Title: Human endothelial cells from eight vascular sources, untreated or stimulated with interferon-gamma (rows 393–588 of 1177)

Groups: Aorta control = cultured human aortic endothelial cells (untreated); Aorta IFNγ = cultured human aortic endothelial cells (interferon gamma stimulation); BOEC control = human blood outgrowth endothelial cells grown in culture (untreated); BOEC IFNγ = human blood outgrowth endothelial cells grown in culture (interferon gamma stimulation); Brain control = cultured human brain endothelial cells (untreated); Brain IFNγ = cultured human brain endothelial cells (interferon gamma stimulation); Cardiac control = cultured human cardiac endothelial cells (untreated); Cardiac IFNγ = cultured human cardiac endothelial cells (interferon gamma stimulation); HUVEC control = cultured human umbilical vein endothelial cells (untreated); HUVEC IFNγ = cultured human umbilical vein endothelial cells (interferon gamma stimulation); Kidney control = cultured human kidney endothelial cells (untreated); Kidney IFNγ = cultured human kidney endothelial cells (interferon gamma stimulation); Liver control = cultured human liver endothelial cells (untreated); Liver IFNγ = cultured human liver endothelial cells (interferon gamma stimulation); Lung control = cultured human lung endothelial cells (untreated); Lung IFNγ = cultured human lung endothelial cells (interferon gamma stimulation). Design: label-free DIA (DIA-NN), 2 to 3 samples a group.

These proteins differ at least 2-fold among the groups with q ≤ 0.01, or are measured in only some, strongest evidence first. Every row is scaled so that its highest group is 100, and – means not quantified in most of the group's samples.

gene	name	Aorta control	Aorta IFNγ	BOEC control	BOEC IFNγ	Brain control	Brain IFNγ	Cardiac control	Cardiac IFNγ	HUVEC control	HUVEC IFNγ	Kidney control	Kidney IFNγ	Liver control	Liver IFNγ	Lung control	Lung IFNγ
NOCT	Nocturnin	22	34	31	100	22	49	32	53	24	41	20	49	25	58	22	48
KIAA1671	Uncharacterized protein KIAA1671	88	56	48	36	69	44	79	43	66	39	100	56	54	34	87	53
RHBDF2	Inactive rhomboid protein 2	29	75	64	94	24	61	53	85	24	54	36	98	48	73	48	100
C3	Complement C3	33	27	100	85	41	34	75	78	40	30	38	31	78	83	38	40
NHSL3	NHS-like protein 3	57	67	35	30	68	73	50	38	53	60	100	84	46	43	83	98
FOSL2	Fos-related antigen 2	33	100	49	78	43	93	41	61	44	95	25	62	47	91	36	54
OSBPL3	Oxysterol-binding protein-related protein 3	75	70	94	78	87	79	72	70	41	29	100	91	71	64	79	76
SEPTIN5	Septin-5	28	23	52	49	22	17	46	40	100	76	21	15	71	49	35	29
INPP5F	Phosphatidylinositide phosphatase SAC2	60	71	42	47	93	100	61	70	47	48	76	84	42	51	75	81
KLHL13	Kelch-like protein 13	48	–	33	–	–	–	76	–	49	78	100	–	–	–	15	–
ARHGAP4	Rho GTPase-activating protein 4	33	36	54	–	92	100	18	14	89	88	48	43	16	–	42	47
KNTC1	Kinetochore-associated protein 1	78	76	21	16	100	91	38	38	79	66	67	65	48	37	45	48
TSPAN3	Tetraspanin-3	79	38	100	34	58	36	64	43	67	48	72	59	52	51	62	39
MICA	MHC class I polypeptide-related sequence A	31	17	100	69	29	16	53	37	33	–	46	27	42	29	41	21
YIPF5	Protein YIPF5	45	45	100	90	52	48	55	50	41	32	46	51	77	75	53	48
DENND4A	C-myc promoter-binding protein	50	82	79	100	44	64	55	76	43	83	57	81	62	80	49	84
CFLAR	CASP8 and FADD-like apoptosis regulator	40	88	54	92	44	74	57	93	49	76	46	88	47	94	52	100
POTEF/POTEI/ACTB/…	POTE ankyrin domain family member F	45	43	100	88	73	64	62	63	46	37	69	72	81	76	62	56
GPX7	Glutathione peroxidase 7	69	58	95	100	24	21	23	23	21	29	25	17	37	45	19	17
CCDC71L	Coiled-coil domain-containing protein 71L	61	92	35	43	66	100	45	77	59	66	54	78	45	73	55	91
RALGPS2	Ras-specific guanine nucleotide-releasing factor RalGPS2	40	36	70	100	36	47	42	43	36	38	39	43	41	38	30	36
DNMT3A	DNA (cytosine-5)-methyltransferase 3A	48	43	37	31	47	45	38	26	100	97	45	43	31	31	27	22
NIBAN1	Protein Niban 1	100	86	31	46	28	35	100	89	43	14	50	49	97	85	31	35
HPSE	Heparanase	95	92	29	34	75	73	58	100	23	37	82	85	56	67	66	60
RINL	Ras and Rab interactor-like protein	89	83	23	33	100	83	45	40	65	51	90	85	58	47	93	82
ST3GAL5	Lactosylceramide alpha-2,3-sialyltransferase	20	54	–	35	–	80	45	70	–	74	49	100	44	84	54	70
FYN	Tyrosine-protein kinase Fyn	52	31	100	73	56	34	88	64	65	34	78	46	72	51	88	59
USP42	Ubiquitin carboxyl-terminal hydrolase 42	65	97	24	57	50	82	37	53	46	97	45	80	38	67	32	100
ITM2B	Integral membrane protein 2B	33	56	48	92	28	45	56	68	49	59	37	51	86	100	27	46
MCM3	DNA replication licensing factor MCM3	63	66	18	17	100	94	20	26	75	72	63	67	21	22	45	44
PVR	Poliovirus receptor	36	33	98	100	32	31	48	48	20	19	25	28	50	52	44	50
WDR4	tRNA (guanine-N(7)-)-methyltransferase non-catalytic subunit WDR4	80	71	53	18	83	87	52	62	83	100	61	55	50	65	72	73
CST3	Cystatin-C	36	54	50	100	34	72	29	47	26	54	38	75	54	89	45	85
SIRPA	Tyrosine-protein phosphatase non-receptor type substrate 1	61	34	65	49	46	33	65	39	56	37	46	28	100	61	52	35
MME	Neprilysin	78	72	100	86	85	89	41	42	65	68	64	65	20	22	28	27
FHL1	Four and a half LIM domains protein 1	42	37	100	82	30	31	80	80	28	27	24	22	82	54	55	49
HMGA2	High mobility group protein HMGI-C	30	33	78	78	72	86	28	35	71	100	64	56	19	21	60	66
MTA3	Metastasis-associated protein MTA3	66	74	33	47	66	78	49	49	100	92	60	63	49	57	50	59
CDK4	Cyclin-dependent kinase 4	69	54	100	81	58	51	86	79	35	26	74	72	62	58	73	65
EPHX4	Epoxide hydrolase 4	26	22	100	80	38	28	68	79	39	27	55	55	57	36	65	70
TSPAN5	Tetraspanin-5	62	42	72	24	61	49	96	36	80	42	100	79	100	85	49	27
ANKRD1	Ankyrin repeat domain-containing protein 1	25	44	55	100	34	33	38	60	25	17	29	26	–	48	43	28
KCT2	Keratinocyte-associated transmembrane protein 2	35	90	29	54	30	50	26	58	36	59	27	51	36	100	27	53
ALCAM	CD166 antigen	35	46	60	100	42	59	28	37	25	27	30	44	49	56	33	51
THBS3	Thrombospondin-3	87	60	92	68	39	24	53	36	100	40	48	23	71	73	18	31
TSPO	Translocator protein	31	37	100	93	40	45	67	65	41	36	86	68	62	61	68	65
TNFAIP8L1	Tumor necrosis factor alpha-induced protein 8-like protein 1	22	21	84	70	25	21	100	80	32	30	19	18	48	29	19	23
ACBD5	Acyl-CoA-binding domain-containing protein 5	68	100	65	90	65	95	66	76	46	65	69	95	59	90	67	94
PIEZO2	Piezo-type mechanosensitive ion channel component 2	27	22	26	41	–	–	23	30	–	–	27	17	100	82	41	40
EPHA2	Ephrin type-A receptor 2	64	47	100	78	60	49	100	85	37	27	69	55	46	40	67	60
ZCCHC3	Zinc finger CCHC domain-containing protein 3	53	41	24	25	56	43	25	24	100	85	48	39	27	20	34	26
TMED3	Transmembrane emp24 domain-containing protein 3	61	54	84	61	62	54	90	89	100	91	51	40	49	46	58	51
NDRG4	Protein NDRG4	35	22	51	42	29	18	47	28	58	42	60	41	100	62	25	16
SLC12A2	Solute carrier family 12 member 2	35	24	100	63	42	32	61	50	33	19	46	31	57	42	55	39
RNASEH2B	Ribonuclease H2 subunit B	69	63	26	23	92	100	51	66	78	70	77	72	40	42	81	69
PAWR	PRKC apoptosis WT1 regulator protein	28	32	73	100	36	34	35	44	33	33	28	32	38	32	28	21
MDFIC	MyoD family inhibitor domain-containing protein	39	35	35	38	24	22	61	60	34	27	25	31	88	100	36	31
P4HA1	Prolyl 4-hydroxylase subunit alpha-1	30	36	87	100	27	30	48	48	27	27	22	28	54	54	31	39
GLCCI1	Glucocorticoid-induced transcript 1 protein	38	70	25	34	69	100	31	52	68	71	54	84	40	53	49	43
VKORC1L1	Vitamin K epoxide reductase complex subunit 1-like protein 1	43	41	100	95	44	37	55	57	40	35	45	43	67	60	44	49
FADS1	Acyl-CoA (8-3)-desaturase	63	42	46	29	93	61	53	35	79	24	100	68	52	25	84	62
CBX2	Chromobox protein homolog 2	61	38	60	42	80	69	59	39	100	56	75	51	33	25	74	62
P2RX4	P2X purinoceptor 4	20	45	54	76	20	50	30	58	31	57	35	86	50	64	35	100
FADS3	Fatty acid desaturase 3	36	39	88	100	35	42	36	44	26	26	40	49	32	53	36	47
TRIP13	Pachytene checkpoint protein 2 homolog	73	70	28	24	87	93	47	47	100	75	66	54	43	43	64	51
NUAK1	NUAK family SNF1-like kinase 1	17	38	60	100	26	19	32	79	22	39	27	36	26	47	49	25
NT5C2	Cytosolic purine 5'-nucleotidase	46	44	100	93	48	46	67	77	42	45	55	55	62	51	55	49
CRISPLD1	Cysteine-rich secretory protein LCCL domain-containing 1	44	90	19	28	37	46	–	–	58	100	18	35	–	–	–	–
CPQ	Carboxypeptidase Q	50	50	89	100	31	38	90	100	67	87	58	65	71	76	54	60
ECI2	Enoyl-CoA delta isomerase 2	69	72	32	37	88	100	45	42	27	30	66	73	40	35	68	77
STON1	Stonin-1	53	37	44	39	61	45	34	27	100	80	47	36	65	47	34	20
DDIT4	DNA damage-inducible transcript 4 protein	35	100	–	38	42	76	–	41	20	54	34	79	41	44	36	57
NNMT	Nicotinamide N-methyltransferase	39	69	61	99	40	78	24	59	56	89	44	77	52	100	34	72
ZSCAN18	Zinc finger and SCAN domain-containing protein 18	23	48	54	74	23	–	82	52	100	87	27	19	40	31	33	19
CHEK1	Serine/threonine-protein kinase Chk1	51	50	30	18	100	66	31	26	46	43	70	50	25	23	49	45
PHLDB2	Pleckstrin homology-like domain family B member 2	43	37	100	77	55	46	85	77	38	24	55	51	62	43	54	47
ELK3	ETS domain-containing protein Elk-3	68	39	24	25	69	52	44	31	100	83	94	53	39	25	65	49
SEH1L	Nucleoporin SEH1	61	62	43	31	60	59	64	66	92	100	48	36	49	62	51	43
PTGS2	Prostaglandin G/H synthase 2	17	63	57	93	21	30	–	30	20	53	21	32	43	100	18	35
ENOSF1	Mitochondrial enolase superfamily member 1	100	81	30	18	93	81	61	49	70	82	55	63	35	32	79	61
TMEM147	BOS complex subunit TMEM147	–	46	86	41	28	30	88	100	22	55	44	33	37	62	16	23
LOXL2	Lysyl oxidase homolog 2	39	30	100	71	42	31	62	38	33	18	27	22	79	50	35	26
CCN2	CCN family member 2	36	34	100	86	23	24	85	66	29	26	19	16	61	34	24	33
EPHA4	Ephrin type-A receptor 4	65	66	51	69	45	53	91	100	54	63	51	54	31	19	52	57
UBTD1	Ubiquitin domain-containing protein 1	62	36	80	46	86	40	71	35	64	39	87	46	59	34	100	78
H1-2	Histone H1.2	100	79	19	16	65	74	25	33	48	90	57	73	20	29	71	65
BMP2	Bone morphogenetic protein 2	39	45	100	85	35	29	70	67	56	59	47	21	37	17	21	22
IRF7	Interferon regulatory factor 7	18	77	–	64	–	37	29	100	–	59	36	91	–	61	20	64
GRAP	GRB2-related adapter protein	38	33	100	85	61	57	78	70	48	46	53	47	80	82	69	67
PDE7B	3',5'-cyclic-AMP phosphodiesterase 7B	43	23	100	74	46	24	92	94	47	20	42	24	61	40	44	44
RFTN1	Raftlin	37	40	73	100	39	44	44	62	38	49	34	42	65	78	29	36
RNF138	E3 ubiquitin-protein ligase RNF138	68	85	30	33	77	100	40	45	49	89	51	88	35	57	57	81
TM6SF1	Transmembrane 6 superfamily member 1	40	39	98	100	36	41	66	64	33	23	35	35	46	38	61	60
RFX5	DNA-binding protein RFX5	61	99	43	62	58	84	39	60	68	100	59	81	47	71	59	83
CIP2A	Protein CIP2A	54	63	19	20	100	81	26	31	61	53	51	52	20	26	40	49
NECTIN1	Nectin-1	73	54	46	44	76	41	40	63	49	35	92	70	55	19	100	49
TPM1	Tropomyosin alpha-1 chain	29	26	61	100	23	24	44	40	30	27	17	24	66	48	22	30
STAG2	Cohesin subunit SA-2	59	74	33	33	67	74	47	50	78	100	53	61	45	49	47	52
UXS1	UDP-glucuronic acid decarboxylase 1	41	31	100	73	45	29	36	38	37	22	41	32	41	40	53	33
CD40	Tumor necrosis factor receptor superfamily member 5	42	64	56	91	22	59	40	63	74	100	38	69	37	57	31	64
RGS10	Regulator of G-protein signaling 10	55	57	49	46	62	62	68	61	26	24	72	67	84	100	90	68
MEX3B	RNA-binding protein MEX3B	73	33	68	38	96	29	84	32	83	41	84	30	76	26	100	26
CLEC2B	C-type lectin domain family 2 member B	36	59	44	88	28	54	67	94	22	49	21	38	53	98	51	100
BAK1	Bcl-2 homologous antagonist/killer	42	71	81	100	32	48	57	70	33	50	35	61	63	89	43	63
WFS1	Wolframin	28	35	92	90	47	56	73	86	36	40	56	62	80	81	80	100
RAPGEF4	Rap guanine nucleotide exchange factor 4	19	41	47	100	21	31	–	21	–	55	22	39	40	63	28	62
ADA	Adenosine deaminase	41	37	87	90	41	41	79	100	44	46	40	41	47	47	46	54
HDAC4	Histone deacetylase 4	36	50	31	38	31	42	39	54	85	100	30	46	51	67	29	41
EHHADH	Peroxisomal bifunctional enzyme	52	54	80	81	36	37	52	59	38	37	49	54	87	100	48	59
SPRYD4	SPRY domain-containing protein 4	64	58	39	28	60	65	86	91	77	81	60	42	54	100	51	47
EFCAB14	EF-hand calcium-binding domain-containing protein 14	27	22	36	29	28	23	100	63	30	24	38	31	26	25	46	29
PLCG2	1-phosphatidylinositol 4,5-bisphosphate phosphodiesterase gamma-2	61	61	63	58	40	33	94	92	89	100	54	49	57	50	32	28
TMPO	Lamina-associated polypeptide 2, isoform alpha	94	97	33	32	100	96	41	42	84	87	64	70	31	32	59	62
DUSP4	Dual specificity protein phosphatase 4	77	37	–	–	100	45	25	–	41	22	69	36	40	19	86	28
SDHB	Succinate dehydrogenase [ubiquinone] iron-sulfur subunit, mitochondrial	91	100	36	40	98	96	73	76	86	82	85	93	85	84	91	91
FAS	Tumor necrosis factor receptor superfamily member 6	37	68	43	100	22	57	68	91	23	36	34	64	62	89	49	67
ITPRIP	Inositol 1,4,5-trisphosphate receptor-interacting protein	69	48	57	38	73	60	61	49	47	43	73	56	100	69	85	67
OMA1	Metalloendopeptidase OMA1, mitochondrial	60	39	100	100	48	22	71	68	42	32	49	43	76	45	45	46
CTSZ	Cathepsin Z	40	43	85	100	34	36	70	62	37	45	40	43	42	41	44	47
FKBP5	Peptidyl-prolyl cis-trans isomerase FKBP5	71	97	38	57	70	100	49	71	69	91	46	67	71	87	51	73
ATP5IF1	ATPase inhibitor, mitochondrial	45	59	79	64	72	66	45	29	42	27	95	76	100	80	60	60
MGLL	Monoglyceride lipase	75	61	99	66	100	84	60	48	38	28	75	73	53	46	72	57
IRF2BPL	Probable E3 ubiquitin-protein ligase IRF2BPL	72	100	33	40	55	55	34	44	82	90	44	60	46	68	39	44
TNIK	TRAF2 and NCK-interacting protein kinase	66	56	53	51	87	81	91	81	33	29	100	96	80	76	70	62
FLT4	Vascular endothelial growth factor receptor 3	41	22	59	53	34	39	30	34	58	79	37	44	100	99	38	43
ITGAV	Integrin alpha-V	45	43	90	100	32	31	58	54	36	36	34	36	56	54	42	47
STARD4	StAR-related lipid transfer protein 4	41	71	22	45	66	86	22	34	30	45	45	100	85	81	44	88
ELF1	ETS-related transcription factor Elf-1	69	94	31	48	68	93	40	65	59	100	50	75	40	58	56	71
OSBPL6	Oxysterol-binding protein-related protein 6	79	82	46	51	71	69	31	33	38	37	30	22	100	87	72	62
KHNYN	Protein KHNYN	60	37	100	77	62	43	82	65	66	50	65	46	71	49	85	55
CASP4	Caspase-4	43	73	49	82	50	74	52	100	32	62	52	93	50	79	54	87
DIAPH2	Protein diaphanous homolog 2	39	35	96	100	36	33	69	69	39	36	51	43	51	50	44	42
CDC42EP5	Cdc42 effector protein 5	31	31	100	88	31	30	62	50	47	51	40	33	66	57	37	31
CCDC102A	Coiled-coil domain-containing protein 102A	54	45	61	46	33	37	66	46	100	66	27	26	54	46	38	32
DLC1	Rho GTPase-activating protein 7	50	35	83	100	32	30	39	27	33	21	32	32	47	56	50	55
SLC25A4	ADP/ATP translocase 1	36	41	100	85	39	35	48	51	30	24	45	47	61	63	50	40
JAG1	Protein jagged-1	54	67	70	100	32	53	39	48	26	42	30	70	44	56	34	72
ZEB2	Zinc finger E-box-binding homeobox 2	73	78	28	35	77	92	34	51	84	100	78	78	51	78	54	56
RPL30	Large ribosomal subunit protein eL30	88	88	54	48	63	66	81	84	100	96	51	43	59	74	61	55
PTTG1IP	Pituitary tumor-transforming gene 1 protein-interacting protein	59	46	100	94	72	51	31	32	51	33	65	70	83	54	84	72
SLC16A3	Monocarboxylate transporter 4	32	37	94	100	38	43	43	47	28	28	38	48	60	55	41	53
CPEB2	Cytoplasmic polyadenylation element-binding protein 2	73	57	84	100	56	59	52	81	35	26	39	65	70	100	58	71
GIMAP6	GTPase IMAP family member 6	70	100	35	49	51	77	32	57	47	82	59	80	35	55	55	91
FLRT2	Leucine-rich repeat transmembrane protein FLRT2	30	35	26	23	33	40	38	50	77	91	25	38	97	100	26	34
PLGRKT	Plasminogen receptor (KT)	67	66	90	100	33	36	71	86	38	43	58	61	78	76	72	78
TRIM38	E3 ubiquitin-protein ligase TRIM38	47	77	57	90	51	81	73	100	60	80	49	69	47	73	56	95
FGF2	Fibroblast growth factor 2	65	73	84	100	45	55	70	82	74	87	36	43	57	75	36	45
RND3	Rho-related GTP-binding protein RhoE	44	74	69	100	41	86	71	95	52	83	36	66	66	81	40	74
ADCY4	Adenylate cyclase type 4	44	38	100	66	35	31	57	58	64	74	51	36	54	28	49	36
ARVCF	Splicing regulator ARVCF	55	45	94	81	54	41	100	75	82	76	71	50	56	35	70	55
SLC29A1	Equilibrative nucleoside transporter 1	68	45	100	68	75	53	79	60	78	62	55	41	51	26	55	39
DNAJC1	DnaJ homolog subfamily C member 1	54	68	73	100	49	56	51	65	35	47	49	62	61	76	59	76
SORBS1	Sorbin and SH3 domain-containing protein 1	24	27	38	42	31	34	56	55	88	100	44	58	52	66	24	37
ARHGEF40	Rho guanine nucleotide exchange factor 40	68	75	75	74	23	32	20	33	75	100	35	45	97	94	24	44
PLEKHG1	Pleckstrin homology domain-containing family G member 1	36	37	44	31	36	37	78	58	37	32	50	46	45	39	100	74
SLC35A1	CMP-sialic acid transporter	54	60	41	76	32	73	45	100	51	82	29	54	57	89	52	85
EPB41L4A	Band 4.1-like protein 4A	56	100	59	81	44	71	46	89	61	87	47	86	60	83	47	81
NOL11	Nucleolar protein 11	82	74	46	40	77	72	77	64	100	89	60	45	56	58	72	48
ERAP1	Endoplasmic reticulum aminopeptidase 1	47	84	59	85	35	63	59	88	54	81	41	71	50	83	55	100
AGL	Glycogen debranching enzyme	54	47	100	84	39	37	74	79	50	45	48	48	63	54	55	48
GRB10	Growth factor receptor-bound protein 10	66	53	80	64	75	54	56	58	100	87	72	53	45	40	65	49
F13A1	Coagulation factor XIII A chain	30	34	100	76	35	36	45	51	29	34	39	38	47	57	33	31
CRIM1	Cysteine-rich motor neuron 1 protein	41	46	71	100	32	34	59	55	29	29	33	37	44	55	25	40
FAM171A1	Protein FAM171A1	44	34	100	90	56	47	59	55	52	45	49	45	55	46	47	37
GRN	Progranulin	31	33	92	100	38	48	41	40	38	28	68	67	66	66	87	77
MBD3	Methyl-CpG-binding domain protein 3	71	66	39	30	90	71	56	36	100	73	85	57	50	44	75	54
TDRD7	Tudor domain-containing protein 7	49	87	53	78	59	86	45	78	50	66	61	85	54	76	56	100
PYCR1	Pyrroline-5-carboxylate reductase 1, mitochondrial	51	41	100	89	63	46	64	61	47	27	64	49	83	70	59	53
MRPS10	Small ribosomal subunit protein uS10m	78	75	53	37	70	86	92	89	87	100	67	49	63	99	68	60
TCF3	Transcription factor E2-alpha	95	53	34	56	95	47	64	35	100	56	67	61	50	30	73	36
TMEM62	Transmembrane protein 62	31	100	28	70	33	67	–	52	36	60	35	60	25	68	45	62
AMIGO2	Amphoterin-induced protein 2	40	81	46	87	35	62	31	88	–	83	49	93	52	96	34	100
DALRD3	DALR anticodon-binding domain-containing protein 3	55	70	20	31	78	100	50	34	49	37	73	69	36	33	78	66
SLC2A10	Solute carrier family 2, facilitated glucose transporter member 10	56	53	69	53	25	21	42	33	100	61	43	34	66	50	45	32
RAB33B	Ras-related protein Rab-33B	73	66	100	69	59	59	76	74	45	38	64	57	57	61	64	51
FKBP9	Peptidyl-prolyl cis-trans isomerase FKBP9	53	49	90	100	42	37	70	62	47	43	49	49	88	87	55	55
PIK3C2B	Phosphatidylinositol 4-phosphate 3-kinase C2 domain-containing subunit beta	48	70	27	30	53	63	62	78	84	100	70	77	54	53	48	67
EFEMP1	EGF-containing fibulin-like extracellular matrix protein 1	46	33	100	78	35	26	40	29	45	22	31	27	84	32	30	29
ZNF267	Zinc finger protein 267	36	63	43	85	40	96	40	65	–	100	22	72	57	71	51	82
ABHD5	1-acylglycerol-3-phosphate O-acyltransferase ABHD5	63	62	29	36	96	94	51	49	36	43	99	100	46	48	92	86
GALNT6	Polypeptide N-acetylgalactosaminyltransferase 6	81	56	83	52	97	77	65	53	25	23	80	63	41	40	94	100
EGFL7	Epidermal growth factor-like protein 7	49	48	32	35	52	63	43	47	84	100	42	49	68	63	57	66
PRSS23	Serine protease 23	41	36	100	83	33	36	61	68	24	30	43	26	42	39	41	41
IDUA	Alpha-L-iduronidase	33	34	83	100	23	25	68	69	43	46	37	36	53	52	46	49
SNTB2	Beta-2-syntrophin	58	93	58	88	60	94	50	82	55	88	63	96	62	95	57	100
DOCK10	Dedicator of cytokinesis protein 10	78	99	39	39	97	95	38	40	42	46	78	100	23	33	78	87
MYH10	Myosin-10	43	38	78	72	51	37	100	77	99	93	46	38	68	56	41	37
SLC25A24	Mitochondrial adenyl nucleotide antiporter SLC25A24	58	60	100	99	58	58	63	56	48	43	75	75	81	87	73	68
RNF115	E3 ubiquitin-protein ligase RNF115	46	100	50	67	70	88	36	65	35	80	50	100	45	93	42	87
SULT1B1	Sulfotransferase 1B1	100	93	42	48	92	81	58	46	26	26	79	78	34	31	65	67
ASS1	Argininosuccinate synthase	37	45	100	98	30	43	85	78	39	58	37	37	48	56	31	48
TRPM4	Transient receptor potential cation channel subfamily M member 4	41	47	98	100	38	41	50	69	34	32	51	59	69	76	44	47
SAP30	Histone deacetylase complex subunit SAP30	76	71	38	35	73	100	35	51	94	85	65	74	40	30	66	65
CERS1	Ceramide synthase 1	57	40	100	63	45	24	51	40	63	47	69	47	22	25	43	50
CTNNAL1	Alpha-catulin	84	53	40	42	91	73	70	46	100	65	69	41	50	33	64	46
RPS6KA5	Ribosomal protein S6 kinase alpha-5	51	85	27	32	40	59	35	45	64	100	27	54	32	60	35	49